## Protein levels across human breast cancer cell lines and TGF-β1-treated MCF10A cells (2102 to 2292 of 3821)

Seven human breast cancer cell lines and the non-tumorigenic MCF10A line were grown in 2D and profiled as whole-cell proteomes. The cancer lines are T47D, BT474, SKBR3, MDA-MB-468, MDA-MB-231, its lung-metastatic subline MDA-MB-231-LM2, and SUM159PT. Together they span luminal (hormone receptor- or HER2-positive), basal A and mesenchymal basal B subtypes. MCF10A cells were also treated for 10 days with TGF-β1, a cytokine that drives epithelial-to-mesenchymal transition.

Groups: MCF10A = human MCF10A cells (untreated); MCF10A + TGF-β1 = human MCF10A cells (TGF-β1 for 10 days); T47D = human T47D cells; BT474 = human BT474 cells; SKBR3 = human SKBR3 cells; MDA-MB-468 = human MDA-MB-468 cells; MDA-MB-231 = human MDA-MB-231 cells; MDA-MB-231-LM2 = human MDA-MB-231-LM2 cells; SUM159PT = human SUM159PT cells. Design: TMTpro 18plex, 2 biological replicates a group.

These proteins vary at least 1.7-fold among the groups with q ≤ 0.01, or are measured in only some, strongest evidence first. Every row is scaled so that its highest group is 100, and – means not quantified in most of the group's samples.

gene_name	protein_name	MCF10A	MCF10A + TGF-β1	T47D	BT474	SKBR3	MDA-MB-468	MDA-MB-231	MDA-MB-231-LM2	SUM159PT
MBOAT2	Membrane-bound glycerophospholipid O-acyltransferase 2	54	100	45	67	83	51	35	35	40
FADD	FAS-associated death domain protein	100	61	61	70	65	86	70	75	44
MRTFB	Myocardin-related transcription factor B	71	68	100	96	63	89	44	56	83
CLTB	Clathrin light chain B	92	100	49	64	58	59	52	75	46
MOCOS	Molybdenum cofactor sulfurase	100	74	43	43	42	60	66	59	64
GEMIN6	Gem-associated protein 6	65	68	49	100	38	64	52	47	84
AP1M1	AP-1 complex subunit mu-1	68	92	67	47	52	47	100	79	83
CUX1	Protein CASP	39	58	62	100	85	52	44	60	54
TRMT1	tRNA (guanine(26)-N(2))-dimethyltransferase	77	72	61	45	86	88	100	61	58
ANXA5	Annexin A5	67	100	46	58	46	55	71	81	81
MAP2K3	Dual specificity mitogen-activated protein kinase kinase 3	100	67	46	60	70	66	90	98	58
STK39	STE20/SPS1-related proline-alanine-rich protein kinase	100	90	57	70	45	82	79	84	76
ARL8A	ADP-ribosylation factor-like protein 8A	74	100	65	57	67	59	35	44	44
PAFAH1B3	Platelet-activating factor acetylhydrolase IB subunit alpha1	52	51	81	71	72	100	59	54	45
RALGAPA1	Ral GTPase-activating protein subunit alpha-1	61	57	100	61	91	54	46	51	52
EEA1	Early endosome antigen 1	55	70	85	47	67	46	73	63	100
CLTC	Clathrin heavy chain 1	49	68	56	100	44	50	63	66	57
DNTTIP2	Deoxynucleotidyltransferase terminal-interacting protein 2	84	58	46	48	74	64	100	80	62
MYADM	Myeloid-associated differentiation marker	54	92	48	62	51	44	100	73	65
BAK1	Bcl-2 homologous antagonist/killer	51	62	53	51	100	55	46	44	61
TMX2	Thioredoxin-related transmembrane protein 2	68	60	100	53	62	92	44	46	49
PHF8	Histone lysine demethylase PHF8	48	47	59	100	91	78	55	59	53
ABCA2	ATP-binding cassette sub-family A member 2	39	35	100	30	56	33	39	36	61
CBX4	E3 SUMO-protein ligase CBX4	59	44	51	49	100	54	54	51	58
NUDCD2	NudC domain-containing protein 2	73	65	67	38	63	100	62	76	55
HSPA13	Heat shock 70 kDa protein 13	61	96	65	45	60	71	100	82	78
GNL1	Guanine nucleotide-binding protein-like 1	53	55	54	46	78	100	47	48	57
ARMC10	Armadillo repeat-containing protein 10	56	56	59	70	100	50	44	51	58
GLO1	Lactoylglutathione lyase	41	35	57	100	44	53	44	60	64
CORO2A	Coronin-2A	69	62	44	58	100	65	49	57	49
CASK	Peripheral plasma membrane protein CASK	65	51	67	74	70	100	46	45	68
DLST	Dihydrolipoyllysine-residue succinyltransferase component of 2-oxoglutarate dehydrogenase complex, mitochondrial	65	68	83	100	90	44	42	46	47
CHMP1B	Charged multivesicular body protein 1b	56	66	49	97	44	100	56	54	63
PFKFB3	6-phosphofructo-2-kinase/fructose-2,6-bisphosphatase 3	65	79	100	44	65	59	80	76	70
ADD3	Gamma-adducin	79	81	38	66	48	69	86	100	53
CDC37	Hsp90 co-chaperone Cdc37	47	59	51	62	48	100	99	76	55
PTBP2	Polypyrimidine tract-binding protein 2	55	44	46	92	56	66	100	63	74
TRMT5	tRNA (guanine(37)-N(1))-methyltransferase	77	53	73	78	59	46	100	91	61
ADPRS	ADP-ribosylhydrolase ARH3	41	51	53	49	47	100	58	55	49
CHD3	Chromodomain-helicase-DNA-binding protein 3	55	47	48	100	59	44	57	55	62
FAM177A1	Protein FAM177A1	45	85	100	84	73	90	47	53	61
DNMT3A	DNA (cytosine-5)-methyltransferase 3A	39	47	33	100	75	79	54	47	65
ACTBL2	Beta-actin-like protein 2	70	100	45	49	44	74	53	62	75
TIMELESS	Protein timeless homolog	54	45	100	79	56	75	75	90	65
RPS6KA3	Ribosomal protein S6 kinase alpha-3	84	79	43	70	85	96	71	74	100
NDUFB11	NADH dehydrogenase [ubiquinone] 1 beta subcomplex subunit 11, mitochondrial	59	62	100	63	80	64	47	44	63
RBM12B	RNA-binding protein 12B	60	62	78	73	45	78	95	100	69
NDUFA2	NADH dehydrogenase [ubiquinone] 1 alpha subcomplex subunit 2	99	80	64	68	100	69	54	53	45
CCDC137	Coiled-coil domain-containing protein 137	77	60	69	45	100	92	83	81	65
PTCD2	Pentatricopeptide repeat-containing protein 2, mitochondrial	78	49	100	55	72	53	52	47	84
NUDT19	Acyl-coenzyme A diphosphatase NUDT19	85	66	41	100	42	56	64	59	50
MRPL35	Large ribosomal subunit protein bL35m	63	44	67	77	100	66	51	41	50
FAM241A	Uncharacterized protein FAM241A	96	55	70	100	49	48	58	59	93
ABR	Active breakpoint cluster region-related protein	57	100	67	74	41	55	79	77	64
VPS26B	Vacuolar protein sorting-associated protein 26B	55	59	100	49	68	57	41	45	50
GAK	Cyclin-G-associated kinase	61	77	100	95	59	67	46	50	65
TRNT1	CCA tRNA nucleotidyltransferase 1, mitochondrial	66	57	95	100	87	46	59	70	55
BOLA1	BolA-like protein 1	86	65	91	64	100	86	42	51	65
SLBP	Histone RNA hairpin-binding protein	53	42	56	41	41	73	100	83	46
CREG1	Protein CREG1	100	65	57	39	41	59	38	40	76
ILVBL	2-hydroxyacyl-CoA lyase 2	47	52	49	100	73	45	58	56	56
EHD1	EH domain-containing protein 1	51	63	73	46	70	78	67	100	49
SART3	Spliceosome associated factor 3, U4/U6 recycling protein	67	52	100	61	46	48	88	66	65
CNPY2	Protein canopy homolog 2	69	100	73	83	82	64	42	73	89
LRCH1	Leucine-rich repeat and calponin homology domain-containing protein 1	82	83	45	43	45	50	100	77	73
APMAP	Adipocyte plasma membrane-associated protein	53	69	55	100	65	44	53	57	70
ESF1	ESF1 homolog	92	51	50	52	76	48	100	74	49
PDIA4	Protein disulfide-isomerase A4	54	84	61	57	47	50	49	49	100
RNF214	RING finger protein 214	62	66	75	56	44	100	62	78	56
ELP6	Elongator complex protein 6	55	56	81	50	49	48	87	100	51
TRMT11	tRNA (guanine(10)-N(2))-methyltransferase TRMT11	100	57	41	52	58	67	70	54	57
GOLGA3	Golgin subfamily A member 3	54	100	84	87	50	53	47	61	64
NLN	Neurolysin, mitochondrial	75	64	65	90	62	68	54	45	100
NCK2	Cytoplasmic protein NCK2	41	69	39	55	58	100	38	42	47
SIAH2	E3 ubiquitin-protein ligase SIAH2	47	53	76	100	38	56	52	56	47
INCENP	Inner centromere protein	52	47	72	66	59	96	99	100	53
SEC63	Translocation protein SEC63 homolog	72	88	46	50	56	100	68	52	70
MGAT2	Alpha-1,6-mannosyl-glycoprotein 2-beta-N-acetylglucosaminyltransferase	59	88	89	69	47	59	86	100	94
NOP2	28S rRNA (cytosine(4447)-C(5))-methyltransferase	87	64	45	75	100	73	88	89	67
UBAP1	Ubiquitin-associated protein 1	78	100	41	83	48	66	59	67	79
PRKD2	Serine/threonine-protein kinase D2	77	90	45	73	55	84	63	48	100
EEF1A1	Elongation factor 1-alpha 1	62	64	46	54	51	82	100	85	66
CEMIP2	Cell surface hyaluronidase CEMIP2	55	68	48	50	46	62	73	100	83
KATNB1	Katanin p80 WD40 repeat-containing subunit B1	61	68	41	44	54	50	100	62	66
TPD52L2	Tumor protein D54	70	100	71	46	62	53	85	91	60
DHFR	Dihydrofolate reductase	76	46	100	86	62	60	86	84	54
PRKAR1B	cAMP-dependent protein kinase type I-beta regulatory subunit	63	46	38	63	38	100	53	46	77
ARHGAP35	Rho GTPase-activating protein 35	62	56	82	100	85	79	61	46	85
SDHC	Succinate dehydrogenase cytochrome b560 subunit, mitochondrial	69	44	67	54	100	56	47	45	51
XPC	DNA repair protein complementing XP-C cells	78	68	100	96	86	46	47	60	73
PLA2G15	Lysosomal phospholipase A and acyltransferase	38	47	100	62	60	47	53	46	63
CORO7	Coronin-7	70	57	51	79	47	58	79	100	96
CSNK1E	Casein kinase I isoform epsilon	95	90	44	61	100	61	70	87	80
HMGB2	High mobility group protein B2	79	39	68	78	45	77	85	100	77
CDK4	Cyclin-dependent kinase 4	43	45	95	77	44	72	72	100	83
PBX1	Pre-B-cell leukemia transcription factor 1	59	52	64	89	100	60	51	46	56
GLG1	Golgi apparatus protein 1	60	91	85	100	72	65	47	51	90
MSH2	DNA mismatch repair protein Msh2	63	47	72	67	75	100	100	68	47
NDUFA9	NADH dehydrogenase [ubiquinone] 1 alpha subcomplex subunit 9, mitochondrial	74	69	50	66	100	61	56	62	45
EIF4G2	Eukaryotic translation initiation factor 4 gamma 2	51	56	46	66	51	100	83	71	62
FAM234A	Protein FAM234A	47	54	77	98	55	59	47	41	100
HDLBP	Vigilin	59	100	50	69	49	53	46	49	72
TMX3	Protein disulfide-isomerase TMX3	83	88	56	53	50	54	65	47	100
RAB9A	Ras-related protein Rab-9A	70	73	59	100	64	70	45	52	81
IDH3B	Isocitrate dehydrogenase [NAD] subunit beta, mitochondrial	89	63	52	69	100	55	47	48	56
ADSS2	Adenylosuccinate synthetase isozyme 2	100	88	59	64	50	59	66	59	46
MGAT1	Alpha-1,3-mannosyl-glycoprotein 2-beta-N-acetylglucosaminyltransferase	52	100	46	51	45	62	57	62	60
TMED1	Transmembrane emp24 domain-containing protein 1	39	41	71	100	43	47	49	45	45
ANXA4	Annexin A4	75	100	55	72	76	50	47	47	64
CTDSPL2	CTD small phosphatase-like protein 2	67	46	79	76	93	87	100	83	96
OSBPL10	Oxysterol-binding protein-related protein 10	73	100	45	72	51	52	75	91	50
PDPK1	3-phosphoinositide-dependent protein kinase 1	83	85	90	81	100	46	55	64	64
STARD7	StAR-related lipid transfer protein 7, mitochondrial	56	53	47	75	94	100	79	55	60
PUDP	Pseudouridine-5'-phosphatase	63	57	83	100	54	69	50	50	47
IPO5	Importin-5	65	58	46	45	63	65	100	71	56
EXOC6	Exocyst complex component 6	48	43	100	93	67	77	65	69	60
CGGBP1	CGG triplet repeat-binding protein 1	47	43	44	51	45	51	66	100	41
RIC8B	Chaperone Ric-8B	57	69	53	42	44	62	100	72	58
HAUS3	HAUS augmin-like complex subunit 3	56	58	57	41	43	60	95	100	59
WDR76	WD repeat-containing protein 76	52	45	89	88	99	87	98	100	61
NDST1	Bifunctional heparan sulfate N-deacetylase/N-sulfotransferase 1	47	67	71	83	100	62	46	50	47
TNIP1	TNFAIP3-interacting protein 1	68	100	44	46	50	55	59	70	81
APRT	Adenine phosphoribosyltransferase	67	55	100	60	49	55	58	45	53
UTP20	Small subunit processome component 20 homolog	89	63	58	47	87	53	100	73	68
GPKOW	G-patch domain and KOW motifs-containing protein	53	45	66	48	61	100	50	53	59
PHAX	Phosphorylated adapter RNA export protein	83	67	73	46	53	77	81	100	72
CMAS	N-acylneuraminate cytidylyltransferase	46	66	100	54	48	67	50	67	47
USP11	Ubiquitin carboxyl-terminal hydrolase 11	52	84	60	86	39	79	100	90	84
PPP1CC	Serine/threonine-protein phosphatase PP1-gamma catalytic subunit	61	45	82	59	52	49	100	87	51
GRPEL2	GrpE protein homolog 2, mitochondrial	100	50	81	43	81	74	61	61	40
B4GALT1	Beta-1,4-galactosyltransferase 1	59	77	77	66	100	54	43	43	60
FUBP1	Far upstream element-binding protein 1	74	62	65	72	62	100	44	59	70
KIF18A	Kinesin-like protein KIF18A	63	90	53	52	43	98	85	100	58
ACBD6	Acyl-CoA-binding domain-containing protein 6	90	75	73	46	64	67	100	95	56
SYVN1	E3 ubiquitin-protein ligase synoviolin	46	63	95	100	63	60	51	59	59
PNPO	Pyridoxine-5'-phosphate oxidase	88	68	100	46	53	51	60	74	63
HSBP1	Heat shock factor-binding protein 1	58	68	88	100	41	71	79	78	64
SPAG5	Sperm-associated antigen 5	50	46	67	57	77	68	81	100	47
COMMD9	COMM domain-containing protein 9	52	71	100	48	50	82	47	49	57
NPTN	Neuroplastin	51	51	47	42	40	61	54	68	100
LPIN2	Phosphatidate phosphatase LPIN2	49	91	43	100	56	48	88	80	91
SIPA1L3	Signal-induced proliferation-associated 1-like protein 3	46	65	46	100	50	64	60	53	49
FMR1	Fragile X messenger ribonucleoprotein 1	60	53	52	41	51	100	64	63	66
AGPAT5	1-acyl-sn-glycerol-3-phosphate acyltransferase epsilon	100	70	68	37	80	81	58	79	80
ACADSB	Short/branched chain specific acyl-CoA dehydrogenase, mitochondrial	66	51	60	100	46	42	44	40	52
UBE2V2	Ubiquitin-conjugating enzyme E2 variant 2	57	59	100	40	54	55	55	54	66
RRAS2	Ras-related protein R-Ras2	100	84	44	45	53	56	66	72	61
UHRF1	E3 ubiquitin-protein ligase UHRF1	68	52	79	47	49	62	79	100	55
PFKP	ATP-dependent 6-phosphofructokinase, platelet type	85	100	49	49	70	51	75	95	80
WASHC5	WASH complex subunit 5	76	100	79	77	83	49	48	51	83
SCO1	Protein SCO1 homolog, mitochondrial	72	54	100	62	81	55	53	47	40
EXOC6B	Exocyst complex component 6B	57	100	56	56	65	67	61	44	75
FAM91A1	Protein FAM91A1	58	65	63	70	100	45	64	51	53
TARS1	Threonine--tRNA ligase 1, cytoplasmic	78	76	47	92	61	70	98	100	76
RTF2	Replication termination factor 2	55	48	60	100	78	47	71	66	49
MAVS	Mitochondrial antiviral-signaling protein	66	90	63	100	61	46	52	62	66
OSTF1	Osteoclast-stimulating factor 1	73	88	100	53	59	67	60	65	44
H2AX	Histone H2AX	56	44	87	75	71	100	55	99	97
PPA1	Inorganic pyrophosphatase	60	49	46	52	100	67	47	58	52
HSPA4	Heat shock 70 kDa protein 4	100	84	62	53	47	88	88	76	61
GART	Trifunctional purine biosynthetic protein adenosine-3	100	66	80	47	68	55	91	58	62
COMMD8	COMM domain-containing protein 8	87	100	89	58	58	44	88	69	98
CAV2	Caveolin-2	100	91	47	46	49	55	59	69	62
MYBBP1A	Myb-binding protein 1A	100	69	47	53	82	63	86	75	60
YRDC	Threonylcarbamoyl-AMP synthase	65	65	51	47	53	100	82	58	54
ARAP1	Arf-GAP with Rho-GAP domain, ANK repeat and PH domain-containing protein 1	57	68	52	59	47	78	93	100	62
FASTKD1	FAST kinase domain-containing protein 1, mitochondrial	100	71	42	99	79	80	50	54	81
UBAC2	Ubiquitin-associated domain-containing protein 2	53	51	66	45	56	100	49	48	55
MDC1	Mediator of DNA damage checkpoint protein 1	55	46	72	68	84	100	55	61	59
EXOSC7	Exosome complex component RRP42	78	58	67	44	58	62	100	93	82
EVPL	Envoplakin	74	51	100	71	75	52	53	56	47
CTH	Cystathionine gamma-lyase	43	43	52	54	64	57	100	76	50
RAB2A	Ras-related protein Rab-2A	62	87	61	100	71	61	48	47	58
DCUN1D1	DCN1-like protein 1	52	49	100	61	70	47	49	49	56
NDUFV1	NADH dehydrogenase [ubiquinone] flavoprotein 1, mitochondrial	79	76	60	79	100	77	51	57	47
DNAJB4	DnaJ homolog subfamily B member 4	56	100	40	41	50	47	61	62	78
PDE12	2',5'-phosphodiesterase 12	68	52	67	55	70	47	87	100	55
SLC25A3	Solute carrier family 25 member 3	61	68	90	46	83	48	100	82	73
NARS2	Asparaginyl-tRNA synthetase	84	69	77	83	100	92	43	55	62
AK1	Adenylate kinase isoenzyme 1	75	100	81	99	74	48	53	68	52
RRN3	RNA polymerase I-specific transcription initiation factor RRN3	54	48	83	100	91	85	62	60	49
CPOX	Oxygen-dependent coproporphyrinogen-III oxidase, mitochondrial	67	67	59	47	57	69	88	87	100
GPATCH8	G patch domain-containing protein 8	66	72	58	56	46	60	100	91	66
KDM2A	Lysine-specific demethylase 2A	50	50	79	96	100	99	73	61	54
NFATC2IP	NFATC2-interacting protein	46	46	100	47	82	57	53	65	56
PDIA6	Protein disulfide-isomerase A6	70	91	48	52	78	87	72	56	100
RPRD1A	Regulation of nuclear pre-mRNA domain-containing protein 1A	95	85	65	100	46	75	93	81	75
RANBP6	Ran-binding protein 6	64	68	91	58	45	65	98	100	88
IARS2	Isoleucine--tRNA ligase, mitochondrial	100	83	60	67	85	60	50	48	57
ABCC1	Multidrug resistance-associated protein 1	84	75	52	48	67	49	57	70	100
FOXO3	Forkhead box protein O3	62	65	45	100	43	78	51	53	63